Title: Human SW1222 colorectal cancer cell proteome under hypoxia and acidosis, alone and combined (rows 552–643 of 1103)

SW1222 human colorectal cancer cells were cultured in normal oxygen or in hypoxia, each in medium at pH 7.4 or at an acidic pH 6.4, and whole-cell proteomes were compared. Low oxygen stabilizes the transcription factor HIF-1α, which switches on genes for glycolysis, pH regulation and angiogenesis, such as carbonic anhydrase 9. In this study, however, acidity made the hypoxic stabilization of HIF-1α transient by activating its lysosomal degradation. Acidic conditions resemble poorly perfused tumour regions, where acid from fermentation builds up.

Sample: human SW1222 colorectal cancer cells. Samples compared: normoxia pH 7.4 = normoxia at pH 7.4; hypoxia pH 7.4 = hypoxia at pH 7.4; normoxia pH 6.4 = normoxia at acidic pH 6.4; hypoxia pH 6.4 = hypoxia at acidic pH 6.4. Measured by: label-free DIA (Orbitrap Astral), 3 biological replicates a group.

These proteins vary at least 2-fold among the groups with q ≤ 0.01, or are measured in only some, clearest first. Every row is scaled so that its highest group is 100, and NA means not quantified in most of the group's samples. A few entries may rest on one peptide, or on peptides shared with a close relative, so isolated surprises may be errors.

* TBX3 (T-box transcription factor TBX3) [normoxia pH 7.4 = 89, hypoxia pH 7.4 = 52, normoxia pH 6.4 = 100, hypoxia pH 6.4 = 30]
* DDX12P (Putative ATP-dependent DNA helicase DDX12) [normoxia pH 7.4 = 79, hypoxia pH 7.4 = 100, normoxia pH 6.4 = 44, hypoxia pH 6.4 = 39]
* UGT1A10 (UDP-glucuronosyltransferase 1A10) [normoxia pH 7.4 = 25, hypoxia pH 7.4 = 81, normoxia pH 6.4 = 45, hypoxia pH 6.4 = 100]
* RUSF1 (RUS family member 1) [normoxia pH 7.4 = 39, hypoxia pH 7.4 = 45, normoxia pH 6.4 = 37, hypoxia pH 6.4 = 100]
* ID1 (DNA-binding protein inhibitor ID-1) [normoxia pH 7.4 = 81, hypoxia pH 7.4 = 100, normoxia pH 6.4 = 88, hypoxia pH 6.4 = 27]
* RPP25L (Ribonuclease P protein subunit p25-like protein) [normoxia pH 7.4 = 100, hypoxia pH 7.4 = 43, normoxia pH 6.4 = 77, hypoxia pH 6.4 = 28]
* PPDPF (Pancreatic progenitor cell differentiation and proliferation factor) [normoxia pH 7.4 = 100, hypoxia pH 7.4 = 44, normoxia pH 6.4 = 27, hypoxia pH 6.4 = 25]
* MKNK2 (MAP kinase-interacting serine/threonine-protein kinase 2) [normoxia pH 7.4 = 53, hypoxia pH 7.4 = 100, normoxia pH 6.4 = 29, hypoxia pH 6.4 = 82]
* IFT74 (Intraflagellar transport protein 74 homolog) [normoxia pH 7.4 = 82, hypoxia pH 7.4 = 76, normoxia pH 6.4 = 100, hypoxia pH 6.4 = 29]
* POLA1 (DNA polymerase alpha catalytic subunit) [normoxia pH 7.4 = 100, hypoxia pH 7.4 = 86, normoxia pH 6.4 = 86, hypoxia pH 6.4 = 45]
* DNM2 (Dynamin-2) [normoxia pH 7.4 = 37, hypoxia pH 7.4 = 63, normoxia pH 6.4 = 47, hypoxia pH 6.4 = 100]
* BAZ1B (Tyrosine-protein kinase BAZ1B) [normoxia pH 7.4 = 97, hypoxia pH 7.4 = 100, normoxia pH 6.4 = 93, hypoxia pH 6.4 = 45]
* SLC4A7 (Sodium bicarbonate cotransporter 3) [normoxia pH 7.4 = 56, hypoxia pH 7.4 = 44, normoxia pH 6.4 = 100, hypoxia pH 6.4 = 84]
* EPM2AIP1 (EPM2A-interacting protein 1) [normoxia pH 7.4 = 84, hypoxia pH 7.4 = 100, normoxia pH 6.4 = 46, hypoxia pH 6.4 = 38]
* GSDMA (Gasdermin-A) [normoxia pH 7.4 = 26, hypoxia pH 7.4 = 62, normoxia pH 6.4 = 51, hypoxia pH 6.4 = 100]
* MTFR2 (Mitochondrial fission regulator 2) [normoxia pH 7.4 = 85, hypoxia pH 7.4 = 54, normoxia pH 6.4 = 100, hypoxia pH 6.4 = 32]
* ARL8A (ADP-ribosylation factor-like protein 8A) [normoxia pH 7.4 = 37, hypoxia pH 7.4 = 54, normoxia pH 6.4 = 52, hypoxia pH 6.4 = 100]
* TMED4 (Transmembrane emp24 domain-containing protein 4) [normoxia pH 7.4 = 45, hypoxia pH 7.4 = 60, normoxia pH 6.4 = 58, hypoxia pH 6.4 = 100]
* PALM3 (Paralemmin-3) [normoxia pH 7.4 = 32, hypoxia pH 7.4 = 43, normoxia pH 6.4 = 100, hypoxia pH 6.4 = 77]
* ARHGAP29 (Rho GTPase-activating protein 29) [normoxia pH 7.4 = 37, hypoxia pH 7.4 = 44, normoxia pH 6.4 = 49, hypoxia pH 6.4 = 100]
* NAXD (ATP-dependent (S)-NAD(P)H-hydrate dehydratase) [normoxia pH 7.4 = 36, hypoxia pH 7.4 = 75, normoxia pH 6.4 = 58, hypoxia pH 6.4 = 100]
* ITGB7 (Integrin beta-7) [normoxia pH 7.4 = 43, hypoxia pH 7.4 = 68, normoxia pH 6.4 = 26, hypoxia pH 6.4 = 100]
* KIAA1191 (Putative monooxygenase p33MONOX) [normoxia pH 7.4 = 35, hypoxia pH 7.4 = 63, normoxia pH 6.4 = 61, hypoxia pH 6.4 = 100]
* SLC38A1 (Sodium-coupled neutral amino acid symporter 1) [normoxia pH 7.4 = 50, hypoxia pH 7.4 = 97, normoxia pH 6.4 = 100, hypoxia pH 6.4 = 36]
* DDX11 (ATP-dependent DNA helicase DDX11) [normoxia pH 7.4 = 76, hypoxia pH 7.4 = 100, normoxia pH 6.4 = 52, hypoxia pH 6.4 = 41]
* FDFT1 (Squalene synthase) [normoxia pH 7.4 = 35, hypoxia pH 7.4 = 53, normoxia pH 6.4 = 49, hypoxia pH 6.4 = 100]
* DMBT1 (Scavenger receptor cysteine-rich domain-containing protein DMBT1) [normoxia pH 7.4 = 100, hypoxia pH 7.4 = 37, normoxia pH 6.4 = 33, hypoxia pH 6.4 = 26]
* CMAS (N-acylneuraminate cytidylyltransferase) [normoxia pH 7.4 = 39, hypoxia pH 7.4 = 66, normoxia pH 6.4 = 58, hypoxia pH 6.4 = 100]
* EPS8L1 (Epidermal growth factor receptor kinase substrate 8-like protein 1) [normoxia pH 7.4 = 36, hypoxia pH 7.4 = 43, normoxia pH 6.4 = 55, hypoxia pH 6.4 = 100]
* PRODH (Proline dehydrogenase 1, mitochondrial) [normoxia pH 7.4 = 42, hypoxia pH 7.4 = 100, normoxia pH 6.4 = 40, hypoxia pH 6.4 = 63]
* KDM4C (Lysine-specific demethylase 4C) [normoxia pH 7.4 = 41, hypoxia pH 7.4 = 100, normoxia pH 6.4 = 36, hypoxia pH 6.4 = 70]
* CLEC11A (C-type lectin domain family 11 member A) [normoxia pH 7.4 = 37, hypoxia pH 7.4 = 59, normoxia pH 6.4 = 50, hypoxia pH 6.4 = 100]
* NET1 (Neuroepithelial cell-transforming gene 1 protein) [normoxia pH 7.4 = 100, hypoxia pH 7.4 = 66, normoxia pH 6.4 = 74, hypoxia pH 6.4 = 35]
* CTSV (Cathepsin L2) [normoxia pH 7.4 = 100, hypoxia pH 7.4 = 66, normoxia pH 6.4 = 63, hypoxia pH 6.4 = 26]
* POLK (DNA polymerase kappa) [normoxia pH 7.4 = 100, hypoxia pH 7.4 = 74, normoxia pH 6.4 = 98, hypoxia pH 6.4 = 37]
* NUSAP1 (Nucleolar and spindle-associated protein 1) [normoxia pH 7.4 = 100, hypoxia pH 7.4 = 76, normoxia pH 6.4 = 80, hypoxia pH 6.4 = 34]
* MAPRE3 (Microtubule-associated protein RP/EB family member 3) [normoxia pH 7.4 = 35, hypoxia pH 7.4 = 45, normoxia pH 6.4 = 57, hypoxia pH 6.4 = 100]
* ENO3 (Beta-enolase) [normoxia pH 7.4 = 100, hypoxia pH 7.4 = 54, normoxia pH 6.4 = 32, hypoxia pH 6.4 = 37]
* MTMR11 (Myotubularin-related protein 11) [normoxia pH 7.4 = NA, hypoxia pH 7.4 = 39, normoxia pH 6.4 = 35, hypoxia pH 6.4 = 100]
* FAM210A (Protein FAM210A) [normoxia pH 7.4 = 34, hypoxia pH 7.4 = 71, normoxia pH 6.4 = 63, hypoxia pH 6.4 = 100]
* AEN (Apoptosis-enhancing nuclease) [normoxia pH 7.4 = 100, hypoxia pH 7.4 = 29, normoxia pH 6.4 = 53, hypoxia pH 6.4 = NA]
* PITX2 (Pituitary homeobox 2) [normoxia pH 7.4 = 100, hypoxia pH 7.4 = 55, normoxia pH 6.4 = 55, hypoxia pH 6.4 = 35]
* SSX2IP (Afadin- and alpha-actinin-binding protein) [normoxia pH 7.4 = 100, hypoxia pH 7.4 = 75, normoxia pH 6.4 = 79, hypoxia pH 6.4 = 32]
* ALDOC (Fructose-bisphosphate aldolase C) [normoxia pH 7.4 = 45, hypoxia pH 7.4 = 92, normoxia pH 6.4 = 45, hypoxia pH 6.4 = 100]
* CENPS (Centromere protein S) [normoxia pH 7.4 = 100, hypoxia pH 7.4 = 50, normoxia pH 6.4 = 40, hypoxia pH 6.4 = 27]
* TNFRSF10B (Tumor necrosis factor receptor superfamily member 10B) [normoxia pH 7.4 = 36, hypoxia pH 7.4 = 35, normoxia pH 6.4 = 67, hypoxia pH 6.4 = 100]
* ERAL1 (GTPase Era, mitochondrial) [normoxia pH 7.4 = 100, hypoxia pH 7.4 = 45, normoxia pH 6.4 = 89, hypoxia pH 6.4 = 58]
* SCNM1 (Sodium channel modifier 1) [normoxia pH 7.4 = 100, hypoxia pH 7.4 = 52, normoxia pH 6.4 = 83, hypoxia pH 6.4 = 38]
* TMED9 (Transmembrane emp24 domain-containing protein 9) [normoxia pH 7.4 = 40, hypoxia pH 7.4 = 66, normoxia pH 6.4 = 61, hypoxia pH 6.4 = 100]
* ERH (Enhancer of rudimentary homolog) [normoxia pH 7.4 = 34, hypoxia pH 7.4 = 90, normoxia pH 6.4 = 56, hypoxia pH 6.4 = 100]
* BEND3 (BEN domain-containing protein 3) [normoxia pH 7.4 = 100, hypoxia pH 7.4 = 78, normoxia pH 6.4 = 78, hypoxia pH 6.4 = 38]
* IFT122 (Intraflagellar transport protein 122 homolog) [normoxia pH 7.4 = 91, hypoxia pH 7.4 = 100, normoxia pH 6.4 = 89, hypoxia pH 6.4 = 38]
* GDPD3 (Lysophospholipase D GDPD3) [normoxia pH 7.4 = 47, hypoxia pH 7.4 = 91, normoxia pH 6.4 = 46, hypoxia pH 6.4 = 100]
* THBS1 (Thrombospondin-1) [normoxia pH 7.4 = 43, hypoxia pH 7.4 = 62, normoxia pH 6.4 = 48, hypoxia pH 6.4 = 100]
* METTL17 (Ribosome assembly protein METTL17, mitochondrial) [normoxia pH 7.4 = 46, hypoxia pH 7.4 = 81, normoxia pH 6.4 = 39, hypoxia pH 6.4 = 100]
* CEBPB (CCAAT/enhancer-binding protein beta) [normoxia pH 7.4 = 100, hypoxia pH 7.4 = 76, normoxia pH 6.4 = 68, hypoxia pH 6.4 = 35]
* DCAF4 (DDB1- and CUL4-associated factor 4) [normoxia pH 7.4 = 100, hypoxia pH 7.4 = 84, normoxia pH 6.4 = 89, hypoxia pH 6.4 = 31]
* PJA2 (E3 ubiquitin-protein ligase Praja-2) [normoxia pH 7.4 = 33, hypoxia pH 7.4 = 51, normoxia pH 6.4 = 43, hypoxia pH 6.4 = 100]
* YPEL5 (Protein yippee-like 5) [normoxia pH 7.4 = 34, hypoxia pH 7.4 = 67, normoxia pH 6.4 = 81, hypoxia pH 6.4 = 100]
* MFSD10 (Major facilitator superfamily domain-containing protein 10) [normoxia pH 7.4 = 31, hypoxia pH 7.4 = 65, normoxia pH 6.4 = 40, hypoxia pH 6.4 = 100]
* STYK1 (Tyrosine-protein kinase STYK1) [normoxia pH 7.4 = 30, hypoxia pH 7.4 = 100, normoxia pH 6.4 = 29, hypoxia pH 6.4 = 77]
* NSUN6 (tRNA (cytosine(72)-C(5))-methyltransferase NSUN6) [normoxia pH 7.4 = 100, hypoxia pH 7.4 = 74, normoxia pH 6.4 = 74, hypoxia pH 6.4 = 45]
* KRT20 (Keratin, type I cytoskeletal 20) [normoxia pH 7.4 = 44, hypoxia pH 7.4 = 59, normoxia pH 6.4 = 59, hypoxia pH 6.4 = 100]
* FAM83E (Protein FAM83E) [normoxia pH 7.4 = 35, hypoxia pH 7.4 = 40, normoxia pH 6.4 = 51, hypoxia pH 6.4 = 100]
* AHR (Aryl hydrocarbon receptor) [normoxia pH 7.4 = 100, hypoxia pH 7.4 = 59, normoxia pH 6.4 = 82, hypoxia pH 6.4 = 44]
* MAFG (Transcription factor MafG) [normoxia pH 7.4 = 68, hypoxia pH 7.4 = 34, normoxia pH 6.4 = 65, hypoxia pH 6.4 = 100]
* GTPBP2 (GTP-binding protein 2) [normoxia pH 7.4 = 31, hypoxia pH 7.4 = 44, normoxia pH 6.4 = 43, hypoxia pH 6.4 = 100]
* OAF (Out at first protein homolog) [normoxia pH 7.4 = 54, hypoxia pH 7.4 = 36, normoxia pH 6.4 = 58, hypoxia pH 6.4 = 100]
* TNFAIP3 (Tumor necrosis factor alpha-induced protein 3) [normoxia pH 7.4 = 44, hypoxia pH 7.4 = 40, normoxia pH 6.4 = 32, hypoxia pH 6.4 = 100]
* MYO1D (Unconventional myosin-Id) [normoxia pH 7.4 = 46, hypoxia pH 7.4 = 96, normoxia pH 6.4 = 76, hypoxia pH 6.4 = 100]
* PTPRK (Receptor-type tyrosine-protein phosphatase kappa) [normoxia pH 7.4 = 46, hypoxia pH 7.4 = 57, normoxia pH 6.4 = 85, hypoxia pH 6.4 = 100]
* LHPP (Phospholysine phosphohistidine inorganic pyrophosphate phosphatase) [normoxia pH 7.4 = 42, hypoxia pH 7.4 = 61, normoxia pH 6.4 = 84, hypoxia pH 6.4 = 100]
* FOXA1 (Hepatocyte nuclear factor 3-alpha) [normoxia pH 7.4 = 100, hypoxia pH 7.4 = 60, normoxia pH 6.4 = 78, hypoxia pH 6.4 = 41]
* EZH2 (Histone-lysine N-methyltransferase EZH2) [normoxia pH 7.4 = 100, hypoxia pH 7.4 = 79, normoxia pH 6.4 = 92, hypoxia pH 6.4 = 43]
* MAP2K1 (Dual specificity mitogen-activated protein kinase kinase 1) [normoxia pH 7.4 = 43, hypoxia pH 7.4 = 80, normoxia pH 6.4 = 60, hypoxia pH 6.4 = 100]
* ABHD2 (Monoacylglycerol lipase ABHD2) [normoxia pH 7.4 = 29, hypoxia pH 7.4 = 30, normoxia pH 6.4 = 35, hypoxia pH 6.4 = 100]
* CFAP97 (Cilia- and flagella-associated protein 97) [normoxia pH 7.4 = 85, hypoxia pH 7.4 = 70, normoxia pH 6.4 = 100, hypoxia pH 6.4 = 37]
* PLEKHM1 (Pleckstrin homology domain-containing family M member 1) [normoxia pH 7.4 = 43, hypoxia pH 7.4 = 61, normoxia pH 6.4 = 55, hypoxia pH 6.4 = 100]
* PLOD1 (Procollagen-lysine,2-oxoglutarate 5-dioxygenase 1) [normoxia pH 7.4 = 49, hypoxia pH 7.4 = 100, normoxia pH 6.4 = 42, hypoxia pH 6.4 = 97]
* CLSPN (Claspin) [normoxia pH 7.4 = 99, hypoxia pH 7.4 = 36, normoxia pH 6.4 = 100, hypoxia pH 6.4 = NA]
* CTTNBP2 (Cortactin-binding protein 2) [normoxia pH 7.4 = 100, hypoxia pH 7.4 = 69, normoxia pH 6.4 = 87, hypoxia pH 6.4 = 37]
* UBE2B (Ubiquitin-conjugating enzyme E2 B) [normoxia pH 7.4 = 100, hypoxia pH 7.4 = 29, normoxia pH 6.4 = 53, hypoxia pH 6.4 = 31]
* EFNB2 (Ephrin-B2) [normoxia pH 7.4 = 34, hypoxia pH 7.4 = 44, normoxia pH 6.4 = 38, hypoxia pH 6.4 = 100]
* RIOK1 (Serine/threonine-protein kinase RIO1) [normoxia pH 7.4 = 100, hypoxia pH 7.4 = 61, normoxia pH 6.4 = 65, hypoxia pH 6.4 = 42]
* RBM5 (RNA-binding protein 5) [normoxia pH 7.4 = 100, hypoxia pH 7.4 = 79, normoxia pH 6.4 = 96, hypoxia pH 6.4 = 37]
* BSPRY (B box and SPRY domain-containing protein) [normoxia pH 7.4 = 43, hypoxia pH 7.4 = 67, normoxia pH 6.4 = 55, hypoxia pH 6.4 = 100]
* ANO1 (Anoctamin-1) [normoxia pH 7.4 = NA, hypoxia pH 7.4 = NA, normoxia pH 6.4 = 31, hypoxia pH 6.4 = 100]
* DGAT2 (Diacylglycerol O-acyltransferase 2) [normoxia pH 7.4 = NA, hypoxia pH 7.4 = NA, normoxia pH 6.4 = 33, hypoxia pH 6.4 = 100]
* AGGF1 (Angiogenic factor with G patch and FHA domains 1) [normoxia pH 7.4 = 93, hypoxia pH 7.4 = 96, normoxia pH 6.4 = 100, hypoxia pH 6.4 = 33]
* OASL (2'-5'-oligoadenylate synthase-like protein) [normoxia pH 7.4 = 36, hypoxia pH 7.4 = 41, normoxia pH 6.4 = 36, hypoxia pH 6.4 = 100]
* POLA2 (DNA polymerase alpha subunit B) [normoxia pH 7.4 = 100, hypoxia pH 7.4 = 85, normoxia pH 6.4 = 84, hypoxia pH 6.4 = 45]
* TTC9 (Tetratricopeptide repeat protein 9A) [normoxia pH 7.4 = 51, hypoxia pH 7.4 = 45, normoxia pH 6.4 = 65, hypoxia pH 6.4 = 100]